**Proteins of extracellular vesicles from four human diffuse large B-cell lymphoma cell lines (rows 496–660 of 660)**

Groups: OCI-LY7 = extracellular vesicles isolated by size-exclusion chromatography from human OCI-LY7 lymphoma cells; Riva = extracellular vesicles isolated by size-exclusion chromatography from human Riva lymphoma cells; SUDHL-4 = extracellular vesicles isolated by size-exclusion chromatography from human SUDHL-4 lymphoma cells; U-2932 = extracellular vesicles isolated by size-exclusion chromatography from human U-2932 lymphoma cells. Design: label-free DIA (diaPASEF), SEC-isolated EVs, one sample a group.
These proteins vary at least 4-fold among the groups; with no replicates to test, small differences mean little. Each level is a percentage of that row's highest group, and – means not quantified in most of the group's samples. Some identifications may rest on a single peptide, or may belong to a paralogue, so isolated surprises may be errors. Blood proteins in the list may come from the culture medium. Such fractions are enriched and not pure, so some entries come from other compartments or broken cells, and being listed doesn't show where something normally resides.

gene,OCI-LY7,Riva,SUDHL-4,U-2932
CAPNS1,25,100,59,48
PLA2G7,38,100,10,24
C16orf54,–,100,36,2
AURKB,100,–,5,–
AIDA,19,27,33,100
SNAP23,27,19,48,100
SHBG,100,–,39,23
CCNY,16,24,37,100
PXDN,–,100,17,4
ECE1,6,10,11,100
HNRNPAB,100,50,84,24
CCAR2,100,–,14,8
PRKCA,100,44,12,89
PHB1,38,100,24,9
DSG2,7,–,23,100
GLA,14,5,100,48
TTYH3,–,100,9,<1
SLC4A10,62,16,100,2
PSMB5,100,60,48,21
DDX21,44,11,100,29
SLC44A1,100,21,11,50
CS,44,100,29,12
MAP4,22,–,21,100
FNBP1,19,–,–,100
AKR1A1,100,29,70,14
IGF2BP3,72,100,29,13
ORM1/ORM2,100,–,22,–
EML4,100,70,24,32
SNX27,42,100,14,23
MZB1,73,15,100,63
ACTG1,100,–,10,–
ABI3,20,–,100,37
GMPPA,100,25,–,97
TBC1D15,15,38,33,100
ALPL,3,86,–,100
KPNA2,100,26,13,35
ACHE,100,15,29,26
TNPO3,21,39,87,100
PSMA3,100,2,17,7
PLEKHA2,17,100,5,67
BLVRA,19,100,9,16
MITD1,7,100,–,–
EIF2B5,16,36,84,100
PLCG1,20,94,100,57
LPXN,22,64,100,80
GSPT2,48,18,34,100
GLO1,100,–,–,4
GGPS1,38,100,14,89
CD22,23,100,92,60
GNAI1,7,35,100,68
UQCRC1,–,–,100,6
MAP2K2,1,–,100,77
PPP1R7,33,8,100,74
HNRNPUL1,56,100,53,16
AGRN,–,100,–,10
STAT5A/STAT5B,12,–,100,50
RPL11,23,25,100,38
SETSIP/SET,100,3,14,11
SLC35F2,6,–,16,100
RAP2A,3,95,17,100
SNRPB/SNRPN,100,–,32,4
GNG2,34,–,100,9
PPP1R14B,26,100,<1,53
PITPNB,56,46,23,100
TM9SF3,21,100,37,37
HCFC1,100,–,6,1
TGFB1,100,63,83,6
POF1B,25,100,91,50
PCMT1,100,4,25,9
CNNM3,14,100,61,78
TBCA,100,<1,44,10
DPP3,30,–,100,14
COPS8,100,–,39,4
CAPRIN1,100,35,14,39
APRT,8,58,76,100
PKN1,19,39,18,100
PSMF1,11,–,–,100
ARRDC1,45,100,11,7
TMPO,100,30,21,20
AP2M1,24,100,45,30
GPD1L,23,14,100,19
OTUB1,100,3,80,78
MAPRE2,20,61,100,38
ALAD,21,1,53,100
BTF3,63,14,23,100
GNPDA2,22,84,63,100
ZCCHC8,100,–,13,21
MBLAC2,43,–,100,9
RPL30,100,3,64,62
TAF15,21,15,64,100
RAB2B,15,77,–,100
TTC27,100,–,32,17
ARL3,56,100,7,49
LSS,18,25,42,100
NUMA1,100,42,26,21
SEPTIN11,100,<1,86,19
CASP8,27,57,24,100
VASP,10,24,100,44
TBL1XR1,19,100,34,63
PLXNA1,11,100,43,86
CSNK1G2,15,77,58,100
FAF1,9,9,56,100
HTT,34,33,24,100
CKS1B,14,–,18,100
INPP5D,28,100,29,15
NME3,100,19,79,12
NME1,19,45,100,56
EFHD2,14,100,47,38
QSOX2,14,–,100,17
KIF4B,100,11,8,2
UNC119,100,5,44,7
GSR,47,–,100,12
PRKAR2B,100,–,6,29
GOT2,100,16,54,24
RASA4B/RASA4,–,100,38,21
ANXA4,29,100,76,22
SLC25A4,27,26,100,24
MMRN1,100,38,21,14
HGS,20,100,38,11
AP2S1,4,50,33,100
DLAT,23,70,100,77
EPB41L5,15,77,6,100
CMPK1,35,14,100,57
HMGB2,100,–,8,–
MET,8,–,–,100
YWHAG,13,100,42,73
ALS2CL,100,6,32,–
PRIM1,25,11,67,100
MBD2,16,–,100,–
STRN,100,21,–,–
SQSTM1,2,41,100,49
THBS3,6,–,28,100
PUF60,11,100,50,19
OSGEP,100,2,40,15
ABR,–,14,<1,100
UAP1,32,17,28,100
CIT,100,62,21,19
SNX5,16,100,19,76
RECQL,9,–,100,17
FAM89A,9,74,100,33
DDX6,100,13,23,90
CBLB,27,100,–,<1
PPAT,100,–,24,6
SUSD3,72,100,–,24
LSM12,100,–,5,1
RNH1,36,19,100,49
BAZ1B,71,93,18,100
CDV3,33,13,–,100
MATR3,60,–,100,5
ME1,74,–,25,100
ACAP1,24,100,4,2
TSTD1,7,100,8,53
MACF1,100,24,62,19
MEP1A,79,100,73,13
RPL27A,1,100,11,–
ZCCHC3,100,45,12,19
ELP3,1,–,100,79
ACYP2,23,18,100,90
CDK4,10,–,–,100
VPS11,21,50,31,100
GNPNAT1,62,–,100,19
EMB,29,–,100,22
PLEC,100,26,87,23
ATP2A2,9,6,100,82
COX6B1,11,100,37,37